Proteome of HIV-1 latently infected U1 promonocytic cells and parental U937 cells treated with DON, prostratin or both [1-440 of 1760]

U1 is a subclone of the human promonocytic line U937 that carries integrated HIV-1 proviruses kept in a latent, mostly silent state. Both lines were left untreated or exposed to 6-diazo-5-oxo-L-norleucine (DON), a glutamine antagonist that blocks glutaminolysis, for 48 h. They were also given prostratin, a protein kinase C activator used as an HIV latency-reversal agent, for the last 24 h, either alone or on top of DON. Whole-cell proteins were compared with isobaric tags.

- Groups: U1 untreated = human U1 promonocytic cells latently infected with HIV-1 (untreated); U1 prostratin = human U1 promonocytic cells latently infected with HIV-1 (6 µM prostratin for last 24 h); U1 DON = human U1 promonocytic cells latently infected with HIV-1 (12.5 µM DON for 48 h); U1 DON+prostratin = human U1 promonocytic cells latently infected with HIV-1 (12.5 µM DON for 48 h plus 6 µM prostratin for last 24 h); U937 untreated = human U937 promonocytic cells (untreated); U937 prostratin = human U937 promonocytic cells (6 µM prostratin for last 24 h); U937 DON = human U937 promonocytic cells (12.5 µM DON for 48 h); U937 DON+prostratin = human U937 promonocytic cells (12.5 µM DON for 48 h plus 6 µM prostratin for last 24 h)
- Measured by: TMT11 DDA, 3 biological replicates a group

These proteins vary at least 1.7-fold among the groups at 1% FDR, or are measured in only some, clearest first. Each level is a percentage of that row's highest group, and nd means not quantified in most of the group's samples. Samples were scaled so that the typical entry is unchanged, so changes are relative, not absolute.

gene	organism	U1 untreated	U1 prostratin	U1 DON	U1 DON+prostratin	U937 untreated	U937 prostratin	U937 DON	U937 DON+prostratin
RPL36A	Homo sapiens	4	4	4	4	81	100	19	27
SERPINB2	Homo sapiens	17	100	16	27	4	4	5	4
S100P	Homo sapiens	84	73	100	94	4	4	5	5
VIM	Homo sapiens	27	100	33	47	8	13	11	15
CTSG	Homo sapiens	100	41	62	53	14	10	14	11
SPP1	Homo sapiens	10	100	12	11	7	7	7	7
LMNA	Homo sapiens	41	100	47	57	11	12	13	13
CRIP1	Homo sapiens	100	96	96	100	8	7	8	8
RETN	Homo sapiens	41	23	100	41	9	8	10	9
SEC14L3	Homo sapiens	100	65	88	95	17	11	19	16
ANXA2	Homo sapiens	44	100	54	60	15	22	14	16
NT5DC2	Homo sapiens	69	100	54	49	8	7	11	10
GPNMB	Homo sapiens	61	100	85	88	9	9	9	9
MPO	Homo sapiens	13	16	16	16	86	39	100	96
S100A10	Homo sapiens	55	100	57	54	14	19	11	13
SLC29A1	Homo sapiens	100	40	67	57	27	14	32	18
LSP1	Homo sapiens	57	100	65	63	11	12	11	10
LYZ	Homo sapiens	100	41	91	67	12	10	12	12
TPD52	Homo sapiens	100	82	100	94	16	16	16	16
AKR1C3	Homo sapiens	14	14	17	17	64	100	57	77
TPM4	Homo sapiens	73	100	81	92	16	20	17	17
PLAUR	Homo sapiens	23	100	31	58	16	19	18	21
CLGN	Homo sapiens	43	40	100	87	10	9	15	14
KYNU	Homo sapiens	22	100	26	38	7	7	6	7
PLIN2	Homo sapiens	26	25	80	100	13	12	37	43
UPP1	Homo sapiens	19	100	27	46	14	14	15	17
PRDX2	Homo sapiens	16	16	17	18	92	100	92	98
CYBB	Homo sapiens	60	74	100	86	16	15	19	17
SERF2	Homo sapiens	97	100	29	36	66	61	16	18
CAMK1	Homo sapiens	49	100	61	64	15	19	25	24
ITGAL	Homo sapiens	60	100	94	87	20	21	27	25
SLC3A2	Homo sapiens	24	20	20	18	89	57	100	51
YARS1	Homo sapiens	26	21	26	26	87	83	95	100
AKR7A3	Homo sapiens	100	58	98	82	13	13	13	15
SQSTM1	Homo sapiens	51	74	87	100	24	21	38	49
SLC7A5	Homo sapiens	19	17	16	17	89	56	100	50
HMOX1	Homo sapiens	12	100	20	26	9	10	10	11
FCER1G	Homo sapiens	26	100	36	41	9	7	10	10
RAB13	Homo sapiens	47	100	69	83	12	12	14	12
ICAM1	Homo sapiens	28	100	38	58	19	24	26	30
PRTN3	Homo sapiens	100	24	35	34	5	5	6	6
HDHD5	Homo sapiens	100	73	89	85	19	19	20	20
ATP2B2	Homo sapiens	22	36	46	100	8	5	7	5
B2M	Homo sapiens	39	30	24	18	63	100	41	53
PLEC	Homo sapiens	56	100	54	52	29	26	27	25
HINT1	Homo sapiens	26	23	27	25	82	95	92	100
PDK1	Homo sapiens	100	74	94	86	17	18	19	20
SEPTIN3	Homo sapiens	98	64	100	92	22	18	19	23
ITGA6	Homo sapiens	47	100	46	54	12	13	14	13
SQLE	Homo sapiens	28	100	28	41	27	22	24	25
NCF1C	Homo sapiens	19	100	40	40	11	16	15	24
NAB2	Homo sapiens	39	81	65	100	20	32	27	46
OGA	Homo sapiens	79	100	53	52	44	54	26	26
ELAVL4	Homo sapiens	16	17	16	14	25	100	34	54
ZC4H2	Homo sapiens	15	14	16	17	100	95	58	55
S100A11	Homo sapiens	81	100	86	90	27	29	29	30
NQO1	Homo sapiens	67	100	80	78	19	20	23	23
ANPEP	Homo sapiens	87	100	74	75	23	21	21	24
ZFAND5	Homo sapiens	49	100	29	31	30	37	14	17
KIR3DX1	Homo sapiens	29	100	32	45	18	37	21	35
AKR1A1	Homo sapiens	28	26	33	32	77	88	98	100
LPXN	Homo sapiens	52	100	62	67	27	34	35	37
PEA15	Homo sapiens	71	100	44	50	26	28	24	26
DDHD2	Homo sapiens	80	100	72	69	21	22	20	18
AK2	Homo sapiens	34	25	34	30	100	91	91	85
PAIP2	Homo sapiens	55	81	29	33	80	100	29	34
CAB39	Homo sapiens	48	100	38	43	31	38	24	23
CD93	Homo sapiens	42	100	27	28	66	88	34	43
ADCY1	Homo sapiens	100	86	86	89	30	18	28	24
STXBP5L	Homo sapiens	86	63	92	100	23	14	27	23
GLUL	Homo sapiens	100	34	34	35	29	24	17	17
KMT2A	Homo sapiens	100	28	54	39	13	11	12	13
GSN	Homo sapiens	22	100	27	31	30	45	37	41
EFHD1	Homo sapiens	20	26	78	100	14	10	15	15
PRKCB	Homo sapiens	61	27	65	42	86	59	100	67
RAC3	Homo sapiens	100	59	87	89	24	21	27	26
LRPAP1	Homo sapiens	100	84	44	46	67	39	31	30
BIN1	Homo sapiens	89	87	90	100	21	17	24	20
MCEMP1	Homo sapiens	43	100	49	55	22	24	25	24
NIBAN2	Homo sapiens	56	100	50	51	23	25	23	25
NCF2	Homo sapiens	34	100	51	58	23	24	30	27
RPL18	Homo sapiens	31	31	26	25	74	100	53	52
env	Human immunodeficiency virus type 1 group M subtype B	14	100	16	33	nd	nd	nd	nd
PACSIN3	Homo sapiens	100	55	78	69	36	25	35	31
PHGDH	Homo sapiens	35	27	46	40	64	70	100	100
GPI	Homo sapiens	100	84	93	97	36	33	29	29
AK3	Homo sapiens	22	18	23	24	55	61	87	100
PTMA	Homo sapiens	100	77	42	39	54	52	22	21
CLEC2A	Homo sapiens	32	37	96	100	17	16	18	18
SHMT2	Homo sapiens	37	32	36	35	80	78	98	100
DNAH5	Homo sapiens	28	44	61	100	13	8	13	11
SLC39A14	Homo sapiens	100	44	77	49	37	22	35	24
ASS1	Homo sapiens	100	68	95	92	28	27	35	32
CDKN2C	Homo sapiens	25	21	24	25	87	100	80	85
MEIOC	Homo sapiens	22	35	49	100	15	12	11	12
gag	Human immunodeficiency virus type 1 group M subtype B	14	100	17	17	nd	nd	nd	nd
SCD	Homo sapiens	100	69	39	42	71	22	23	21
CIRBP	Homo sapiens	35	36	34	28	84	100	69	64
BST2	Homo sapiens	100	92	46	44	73	47	22	22
CKAP4	Homo sapiens	76	99	97	100	30	29	33	33
SLC1A5	Homo sapiens	100	59	67	60	58	28	42	26
CES1	Homo sapiens	84	79	100	91	29	37	35	42
CD82	Homo sapiens	38	100	65	85	21	31	28	30
LTV1	Homo sapiens	70	77	33	31	100	87	30	29
PICALM	Homo sapiens	25	25	26	28	94	100	68	67
RAD51B	Homo sapiens	100	41	41	35	19	15	16	16
PNMA6E	Homo sapiens	56	43	100	86	25	25	28	28
SSH2	Homo sapiens	100	85	47	62	25	16	15	14
CASP1	Homo sapiens	30	36	37	37	89	98	100	100
SEPTIN10	Homo sapiens	47	100	57	62	10	13	16	15
TYROBP	Homo sapiens	28	100	50	54	15	16	19	18
HMCN1	Homo sapiens	100	58	90	90	24	25	29	30
APBB1IP	Homo sapiens	34	56	40	41	85	100	80	82
METTL18	Homo sapiens	50	46	100	91	18	19	31	34
PROCR	Homo sapiens	100	69	43	38	50	25	33	20
PPP1R18	Homo sapiens	40	100	52	62	34	45	32	39
TPSAB1	Homo sapiens	46	53	90	100	20	54	27	55
LRRFIP1	Homo sapiens	86	100	63	66	48	50	34	31
STING1	Homo sapiens	31	33	30	32	72	91	100	95
SPHK1	Homo sapiens	70	80	73	100	24	20	27	27
ZFAND6	Homo sapiens	49	73	31	41	100	95	29	32
TMSB4X	Homo sapiens	100	100	42	56	42	50	24	31
COMT	Homo sapiens	32	32	37	36	72	73	93	100
NT5DC1	Homo sapiens	35	32	37	35	78	100	67	65
STAG3	Homo sapiens	100	95	90	81	27	24	29	28
MAPK7	Homo sapiens	26	37	68	100	15	14	14	14
MYH7	Homo sapiens	100	73	92	99	20	12	28	31
TRIP12	Homo sapiens	67	100	58	60	34	34	31	29
SIRPA	Homo sapiens	75	100	46	42	38	38	36	28
CYP3A4	Homo sapiens	100	65	97	98	19	19	24	20
QDPR	Homo sapiens	36	33	40	38	80	88	96	100
LMNB1	Homo sapiens	37	40	39	39	90	100	92	96
IRS2	Homo sapiens	96	100	85	96	33	42	35	42
ABHD3	Homo sapiens	21	23	39	43	32	80	94	100
PRKACB	Homo sapiens	28	40	35	36	79	100	86	98
PDCD4	Homo sapiens	85	65	35	33	100	99	34	33
NHSL1	Homo sapiens	61	51	100	99	16	17	20	19
S100A6	Homo sapiens	75	100	84	95	39	39	33	31
GABARAPL2	Homo sapiens	31	38	27	32	99	91	100	97
PLGRKT	Homo sapiens	25	27	32	36	68	68	95	100
PNP	Homo sapiens	38	37	35	37	89	100	65	75
FFAR2	Homo sapiens	19	100	55	57	13	21	19	23
TTLL12	Homo sapiens	44	36	44	45	91	85	100	98
CD101	Homo sapiens	38	100	53	49	20	29	28	27
PHF6	Homo sapiens	35	38	46	45	77	78	100	100
SLC16A1	Homo sapiens	100	66	67	70	77	48	75	35
CEP57	Homo sapiens	100	97	74	68	36	21	43	30
TMSB10	Homo sapiens	63	80	31	41	95	100	50	51
BLVRA	Homo sapiens	85	85	100	98	36	39	45	47
GSR	Homo sapiens	95	96	96	100	53	52	37	45
ATF3	Homo sapiens	18	69	30	100	15	15	39	51
MAPRE2	Homo sapiens	39	35	42	45	94	85	97	100
BANF1	Homo sapiens	35	38	42	41	57	69	97	100
GAS7	Homo sapiens	68	86	100	88	33	47	38	40
IRF2BP2	Homo sapiens	100	55	65	56	65	46	40	36
CHCHD2	Homo sapiens	83	100	52	61	67	63	34	41
SEPTIN11	Homo sapiens	25	24	27	29	89	100	71	80
ACAA1	Homo sapiens	42	35	46	44	86	100	94	100
SERPINB1	Homo sapiens	31	39	55	52	95	94	96	100
FADS2	Homo sapiens	63	46	26	26	100	41	38	35
SPART	Homo sapiens	100	63	59	53	51	43	36	35
ITGAM	Homo sapiens	32	61	38	39	66	100	83	87
HNRNPA2B1	Homo sapiens	47	45	37	33	84	100	76	76
TGFB1	Homo sapiens	47	100	41	55	44	52	36	42
ASMTL	Homo sapiens	96	78	96	100	36	32	39	37
ELANE	Homo sapiens	100	65	76	82	29	35	27	30
BASP1	Homo sapiens	89	61	91	100	39	51	38	39
ITGA4	Homo sapiens	100	69	71	61	48	48	38	33
SEPTIN1	Homo sapiens	24	26	28	30	69	78	87	100
RENBP	Homo sapiens	63	75	91	100	22	24	27	32
ARHGAP15	Homo sapiens	88	81	90	100	34	37	41	44
NPC2	Homo sapiens	95	94	100	84	39	37	45	42
TPX2	Homo sapiens	73	56	100	92	40	38	48	45
LRPPRC	Homo sapiens	100	88	44	41	74	63	39	40
CTBP2	Homo sapiens	100	90	90	89	33	26	28	21
ZNF185	Homo sapiens	30	28	32	35	86	100	70	72
RRM2	Homo sapiens	55	57	100	91	48	36	90	79
ANXA5	Homo sapiens	59	100	64	74	34	45	36	37
DOP1A	Homo sapiens	57	73	67	100	26	22	20	15
LGALS3	Homo sapiens	61	100	60	67	28	28	29	27
DHFR	Homo sapiens	32	39	29	31	41	100	46	75
POR	Homo sapiens	58	85	86	100	37	35	52	55
CYBA	Homo sapiens	84	96	100	86	35	31	33	31
TNFAIP8L2	Homo sapiens	62	62	92	100	30	29	39	43
RPS28	Homo sapiens	42	78	34	35	100	96	65	67
RAB21	Homo sapiens	31	42	40	43	70	85	89	100
CSRP1	Homo sapiens	35	42	39	42	78	100	77	76
RSL1D1	Homo sapiens	100	88	49	49	88	85	36	32
STK17B	Homo sapiens	37	100	43	50	31	35	30	28
NEK6	Homo sapiens	30	100	28	41	27	28	23	29
OBI1	Homo sapiens	100	58	45	37	60	38	25	24
SATB1	Homo sapiens	59	33	45	44	100	64	61	58
CKAP2	Homo sapiens	39	41	87	100	25	24	57	53
FCHSD2	Homo sapiens	37	33	37	36	81	100	66	67
SLC25A15	Homo sapiens	83	76	100	94	19	23	30	29
ALOX5AP	Homo sapiens	18	55	56	66	58	81	74	100
HCK	Homo sapiens	73	82	100	87	45	38	70	66
RRM1	Homo sapiens	100	68	62	53	77	46	46	38
ZYX	Homo sapiens	60	100	68	81	40	55	39	50
ETV6	Homo sapiens	73	93	100	96	22	20	22	22
MAGED2	Homo sapiens	94	100	86	90	44	37	48	48
PIR	Homo sapiens	83	100	83	76	36	38	39	35
DDAH2	Homo sapiens	34	36	39	41	65	65	98	100
NSA2	Homo sapiens	71	75	40	38	92	100	38	35
BIN2	Homo sapiens	33	57	42	45	64	100	67	72
RAB31	Homo sapiens	63	83	97	100	22	24	24	29
STK26	Homo sapiens	45	40	45	46	100	96	90	91
MTDH	Homo sapiens	100	86	82	90	56	59	35	35
UAP1L1	Homo sapiens	97	80	100	95	39	38	45	46
STEAP3	Homo sapiens	100	68	92	83	38	35	43	38
RCAN1	Homo sapiens	49	53	34	29	88	88	100	92
RCN2	Homo sapiens	38	52	39	39	87	81	91	100
P4HA1	Homo sapiens	91	100	98	100	54	40	55	52
KIAA1143	Homo sapiens	100	77	64	64	72	59	40	35
HDGF	Homo sapiens	93	80	95	100	45	42	40	39
HNRNPUL2	Homo sapiens	42	40	46	45	95	100	95	96
BCKDHB	Homo sapiens	43	36	46	43	65	69	97	100
IDH3A	Homo sapiens	39	39	46	46	80	81	100	99
FUBP1	Homo sapiens	93	100	79	81	43	50	40	42
RRBP1	Homo sapiens	94	100	92	98	53	52	42	37
GLRX	Homo sapiens	37	40	43	41	79	100	85	97
VAV1	Homo sapiens	41	45	53	53	75	76	96	100
SATB2	Homo sapiens	100	60	67	63	39	29	34	32
EEPD1	Homo sapiens	45	100	50	43	23	26	25	27
SLC2A3	Homo sapiens	72	100	100	93	35	37	47	44
CST3	Homo sapiens	100	57	42	30	52	46	28	27
PECAM1	Homo sapiens	100	96	100	89	30	36	31	33
EIF1B	Homo sapiens	27	57	37	42	65	85	100	98
NOP16	Homo sapiens	100	68	48	46	84	75	42	38
RNH1	Homo sapiens	100	72	91	83	38	40	40	41
PYCR2	Homo sapiens	100	84	62	57	48	49	31	33
DOCK10	Homo sapiens	39	79	42	48	45	100	46	61
MT1G	Homo sapiens	9	10	11	12	89	91	59	100
ICAM2	Homo sapiens	24	22	28	25	47	100	58	65
MGST3	Homo sapiens	85	86	97	100	34	38	42	40
PSMB9	Homo sapiens	38	37	50	49	87	100	87	91
RAD50	Homo sapiens	40	42	49	50	82	83	99	100
DNAJC12	Homo sapiens	34	30	34	36	94	100	88	80
RAB27B	Homo sapiens	38	31	40	39	92	84	100	99
PRAM1	Homo sapiens	81	68	100	92	47	42	50	47
INPP5D	Homo sapiens	95	100	98	97	44	56	45	45
ATF2	Homo sapiens	100	87	80	87	48	40	34	33
ITGB2	Homo sapiens	41	100	48	45	46	80	51	57
IGF2R	Homo sapiens	84	100	83	75	49	45	48	43
SH3PXD2A	Homo sapiens	32	100	65	63	22	26	19	19
FAF1	Homo sapiens	45	40	41	45	98	100	85	82
BLVRB	Homo sapiens	80	83	100	85	37	40	43	42
CFDP1	Homo sapiens	45	34	39	36	100	78	64	60
RPL27A	Homo sapiens	57	57	41	36	100	97	72	74
ZDHHC3	Homo sapiens	37	35	38	38	66	100	72	83
HIP1	Homo sapiens	78	100	83	82	43	47	44	44
HSP90AA4P	Homo sapiens	100	56	78	99	30	32	32	28
PM20D2	Homo sapiens	46	38	44	45	87	93	100	93
TMT1A	Homo sapiens	31	49	39	35	70	100	79	85
SH3PXD2B	Homo sapiens	66	73	90	100	26	25	31	28
AHNAK	Homo sapiens	52	100	43	47	64	88	49	51
EIF4H	Homo sapiens	100	96	52	45	77	75	41	38
JUNB	Homo sapiens	68	100	74	96	34	46	45	62
FAU	Homo sapiens	58	50	32	31	98	100	25	25
LNPK	Homo sapiens	65	87	97	100	33	35	43	44
WASF1	Homo sapiens	44	37	45	39	100	90	95	85
NUCB1	Homo sapiens	51	100	78	84	39	35	41	39
LAP3	Homo sapiens	47	45	44	42	99	98	99	100
GTSF1	Homo sapiens	52	40	43	38	100	70	64	61
PSMB10	Homo sapiens	40	34	51	48	86	100	91	89
RIN3	Homo sapiens	68	89	100	86	16	17	22	22
ANLN	Homo sapiens	74	85	97	100	39	41	43	40
ASAP1	Homo sapiens	74	100	72	83	39	50	43	45
GPX4	Homo sapiens	40	39	58	49	54	59	100	93
GLO1	Homo sapiens	96	88	94	100	43	45	39	40
RPL26L1	Homo sapiens	33	61	33	33	100	91	77	77
QKI	Homo sapiens	47	51	43	39	84	100	82	83
RAP2B	Homo sapiens	37	53	46	53	56	68	91	100
NFKB2	Homo sapiens	44	100	54	61	36	48	41	45
TIMM8B	Homo sapiens	77	52	40	37	100	64	41	38
HNRNPA1	Homo sapiens	55	51	46	44	99	100	91	91
VAT1	Homo sapiens	87	86	100	98	42	43	46	48
CERS2	Homo sapiens	78	97	98	100	33	34	50	52
CD69	Homo sapiens	23	38	24	31	66	100	71	91
PRKCD	Homo sapiens	100	75	98	68	63	43	58	48
TNFAIP2	Homo sapiens	77	78	100	100	40	38	46	44
ERLIN1	Homo sapiens	92	60	100	98	42	37	52	55
ETHE1	Homo sapiens	39	53	50	50	69	85	93	100
PDAP1	Homo sapiens	100	84	57	59	72	61	45	39
EVI2B	Homo sapiens	32	44	32	34	72	100	60	60
ASL	Homo sapiens	93	84	99	100	48	46	46	49
RHOC	Homo sapiens	47	86	81	100	30	28	34	40
STAT1	Homo sapiens	82	100	83	82	45	48	45	45
UBE2B	Homo sapiens	27	38	21	22	73	100	46	44
CCDC186	Homo sapiens	100	57	60	64	10	9	13	12
PGRMC1	Homo sapiens	31	35	44	46	57	52	88	100
TMPO	Homo sapiens	44	53	50	51	80	100	83	85
ABRACL	Homo sapiens	35	46	42	40	83	100	76	82
FAM107B	Homo sapiens	100	74	82	85	53	57	45	44
PFKFB4	Homo sapiens	76	73	84	100	31	32	30	33
ENG	Homo sapiens	56	100	43	54	35	46	29	35
CUEDC2	Homo sapiens	100	41	34	31	86	58	34	24
NEGR1	Homo sapiens	44	34	36	38	99	98	98	100
SUCLG2	Homo sapiens	47	40	57	54	79	82	95	100
EVL	Homo sapiens	43	100	59	62	43	64	54	61
P4HB	Homo sapiens	100	79	97	96	46	41	56	57
SYNE2	Homo sapiens	100	57	97	100	28	29	37	35
ECHDC1	Homo sapiens	48	45	45	46	100	100	85	86
TRAP1	Homo sapiens	57	44	51	51	96	82	97	100
TNKS1BP1	Homo sapiens	100	76	71	73	39	42	45	47
SLC25A12	Homo sapiens	89	82	100	99	39	43	47	51
HSPA4	Homo sapiens	50	49	44	46	100	96	79	80
SLC25A13	Homo sapiens	87	87	100	95	42	41	52	53
MOB3A	Homo sapiens	62	100	65	80	45	42	41	41
NCAM1	Homo sapiens	45	48	41	43	95	78	100	91
TNS3	Homo sapiens	67	100	55	58	45	51	39	40
MACROD1	Homo sapiens	51	43	48	45	94	98	97	100
LYSMD2	Homo sapiens	43	49	34	34	98	100	52	53
ALDH5A1	Homo sapiens	100	73	100	100	39	42	47	43
PSMD10	Homo sapiens	45	44	51	50	87	87	100	98
HSPA5	Homo sapiens	84	88	97	100	53	44	78	77
ATXN10	Homo sapiens	56	55	43	42	100	90	69	67
ANP32A	Homo sapiens	52	44	43	41	98	100	77	77
CDK6	Homo sapiens	64	45	52	50	100	94	89	88
FASTKD2	Homo sapiens	100	86	65	62	51	49	43	40
APRT	Homo sapiens	43	35	49	43	70	76	93	100
SLIRP	Homo sapiens	100	81	42	37	70	66	41	42
TAGLN2	Homo sapiens	100	93	82	81	52	49	41	42
KPNA2	Homo sapiens	84	83	49	45	100	82	62	59
THYN1	Homo sapiens	40	36	51	49	75	76	100	91
SURF6	Homo sapiens	100	83	47	47	79	83	36	34
PSMD4	Homo sapiens	49	55	42	42	89	100	78	85
DEF6	Homo sapiens	51	43	54	54	90	100	84	87
HDGFL3	Homo sapiens	24	33	28	32	73	72	84	100
HDDC2	Homo sapiens	41	35	41	38	80	83	93	100
PIP4K2C	Homo sapiens	44	51	56	57	74	81	90	100
ERLIN2	Homo sapiens	79	75	100	97	46	47	54	54
FDPS	Homo sapiens	92	85	96	100	52	48	46	47
MAP2K1	Homo sapiens	44	51	49	53	78	100	81	87
MEF2C	Homo sapiens	29	38	30	36	56	100	49	54
UBE2J1	Homo sapiens	39	68	50	56	43	100	41	47
JUN	Homo sapiens	33	38	64	100	21	6	58	73
GPATCH4	Homo sapiens	100	74	73	74	68	48	43	40
FAM136A	Homo sapiens	100	78	61	53	60	60	41	40
RAB18	Homo sapiens	46	62	54	58	84	100	93	95
SH3BGRL3	Homo sapiens	55	100	40	48	45	53	34	37
PRKAR1A	Homo sapiens	46	61	39	40	69	100	65	73
GALM	Homo sapiens	30	51	33	36	78	100	78	85
MVP	Homo sapiens	38	100	68	72	37	47	55	54
CEP170	Homo sapiens	87	100	75	81	58	53	46	46
STXBP2	Homo sapiens	31	33	39	41	87	85	100	99
LHPP	Homo sapiens	42	41	40	42	90	100	83	89
HM13	Homo sapiens	68	100	84	90	41	40	51	54
MEF2D	Homo sapiens	100	87	64	70	44	41	35	36
ACO2	Homo sapiens	53	46	49	46	78	83	93	100
DECR1	Homo sapiens	41	43	56	57	59	68	94	100
DDX27	Homo sapiens	84	73	50	47	97	100	45	42
HECTD1	Homo sapiens	100	98	74	74	51	52	39	38
CDKN2B	Homo sapiens	34	65	46	100	24	22	34	53
SCARB2	Homo sapiens	45	100	51	61	36	44	43	43
DDX56	Homo sapiens	100	84	53	51	80	70	47	46
CTTNBP2	Homo sapiens	46	59	63	100	30	20	19	23
MYO1D	Homo sapiens	79	71	94	100	31	33	56	52
MPHOSPH10	Homo sapiens	100	83	50	45	94	84	47	43
SLC12A6	Homo sapiens	36	100	46	57	37	59	48	59
PTGES3	Homo sapiens	59	55	44	42	99	100	90	94
CLIP2	Homo sapiens	62	100	70	76	33	35	34	34
NOL7	Homo sapiens	100	72	43	43	91	80	40	36
IMPA2	Homo sapiens	100	62	78	78	62	46	43	39
PODXL	Homo sapiens	100	66	88	97	66	37	67	50
MPI	Homo sapiens	35	36	42	40	73	68	95	100
AAMP	Homo sapiens	100	80	69	66	52	49	42	44
NACA	Homo sapiens	56	77	37	36	100	92	51	50
DARS2	Homo sapiens	100	99	93	98	42	46	47	50
ELMO2	Homo sapiens	76	100	90	90	43	43	40	40
CEBPB	Homo sapiens	74	74	92	100	44	37	44	43
COPG2	Homo sapiens	54	47	52	55	100	92	92	89
RRN3	Homo sapiens	40	38	100	94	30	29	56	56
SDSL	Homo sapiens	40	40	60	57	75	70	100	92
MAPRE1	Homo sapiens	83	100	88	93	48	52	46	47
MAIP1	Homo sapiens	100	87	93	90	49	47	59	59
HAX1	Homo sapiens	100	80	86	72	48	45	46	40
PCM1	Homo sapiens	66	100	62	64	53	50	44	45
UAP1	Homo sapiens	90	73	92	100	47	43	53	51
XAGE1A	Homo sapiens	100	61	77	76	43	42	37	34
HMGCS1	Homo sapiens	57	82	48	53	100	49	47	46
MLKL	Homo sapiens	48	51	51	50	87	100	90	93
SCAPER	Homo sapiens	22	17	70	100	6	5	10	7
RBM3	Homo sapiens	75	100	47	43	71	73	42	38
OAT	Homo sapiens	89	76	62	53	73	100	44	46
PWP1	Homo sapiens	74	70	44	41	91	100	76	77
SQOR	Homo sapiens	79	100	68	70	45	55	54	55
PJA2	Homo sapiens	48	57	47	45	98	100	36	37
APOBR	Homo sapiens	47	100	62	65	46	56	47	47
LLPH	Homo sapiens	100	89	39	39	92	86	31	28
TRAF1	Homo sapiens	24	100	33	53	16	20	21	28
NEDD4	Homo sapiens	44	52	52	53	83	90	100	99
RPS27	Homo sapiens	100	100	78	84	65	57	49	46
TDP2	Homo sapiens	47	45	40	38	100	97	79	71
HEBP2	Homo sapiens	100	85	84	84	53	63	48	50
MYG1	Homo sapiens	54	49	49	45	99	100	92	91
RCL1	Homo sapiens	66	59	43	38	100	91	61	60
UTP3	Homo sapiens	43	37	29	28	100	89	46	45
AP1G2	Homo sapiens	84	86	99	100	39	39	48	48
POLR1B	Homo sapiens	100	81	85	90	63	60	47	52
SELENOH	Homo sapiens	42	33	73	59	42	37	100	78
RALB	Homo sapiens	88	100	92	99	43	49	53	54
POLR1F	Homo sapiens	43	46	53	51	76	83	96	100
BYSL	Homo sapiens	88	76	47	48	100	85	47	46
FDX1	Homo sapiens	52	100	44	50	53	53	40	44
JPT1	Homo sapiens	67	64	43	44	100	74	48	47
TNFSF13B	Homo sapiens	100	32	71	56	57	33	39	33
COX5A	Homo sapiens	62	59	55	47	100	100	92	94
SLC25A10	Homo sapiens	53	41	50	50	79	71	100	93
DNAJC10	Homo sapiens	86	100	79	78	48	43	47	50
SEC24D	Homo sapiens	93	100	78	77	60	56	50	48
CROCC2	Homo sapiens	69	100	70	76	28	19	25	29
TRIP10	Homo sapiens	77	100	85	92	39	36	35	35
SRSF9	Homo sapiens	50	45	48	43	82	85	93	100
FAAH	Homo sapiens	36	37	52	48	60	71	100	98
IFNGR1	Homo sapiens	36	100	36	34	56	59	30	27
VDAC1	Homo sapiens	49	38	38	36	82	70	95	100
HTATSF1	Homo sapiens	52	49	57	58	100	99	99	96
TAF15	Homo sapiens	39	34	32	34	97	100	62	55
GIGYF2	Homo sapiens	100	97	72	70	61	63	47	45
HPRT1	Homo sapiens	53	51	50	49	87	100	78	84
XIRP1	Homo sapiens	35	100	37	64	30	31	28	51
KIFC1	Homo sapiens	60	62	100	99	47	53	79	74
VCL	Homo sapiens	94	100	82	84	57	52	48	45
ZNF516	Homo sapiens	100	88	88	79	52	43	37	36
MTA3	Homo sapiens	90	93	100	94	21	20	23	25
IREB2	Homo sapiens	93	100	52	53	62	50	34	31
SERPINB8	Homo sapiens	72	99	80	100	44	54	51	57
ACTC1	Homo sapiens	80	81	49	30	82	100	98	97
MRTO4	Homo sapiens	64	57	49	48	100	87	73	75
SSNA1	Homo sapiens	70	59	39	37	100	69	59	50
TFAM	Homo sapiens	36	33	46	44	52	67	98	100
HINT2	Homo sapiens	48	42	60	53	57	64	96	100
YWHAZ	Homo sapiens	76	100	70	75	54	61	45	47
PRDX3	Homo sapiens	51	47	60	55	73	72	94	100
CD151	Homo sapiens	100	72	56	53	41	37	35	34
RDH10	Homo sapiens	38	66	52	100	35	39	47	59
RFLNB	Homo sapiens	62	45	41	34	100	90	57	51
MACROH2A1	Homo sapiens	30	34	49	48	51	58	100	92
CCDC12	Homo sapiens	100	73	66	67	78	68	50	45

In U1 cells, prostratin strongly raises SERPINB2, osteopontin (SPP1), vimentin, PLAUR, kynureninase and UPP1, a set typical of PKC-driven monocyte activation and differentiation; in U937 cells this response is much weaker. DON raises perilipin-2 (PLIN2) in both lines. Many steady differences between the lines, such as higher myeloperoxidase, PRDX2 and AKR1C3 in U937 and higher S100P, cathepsin G and lysozyme in U1, may reflect clonal divergence and separate culture histories rather than the latent provirus itself.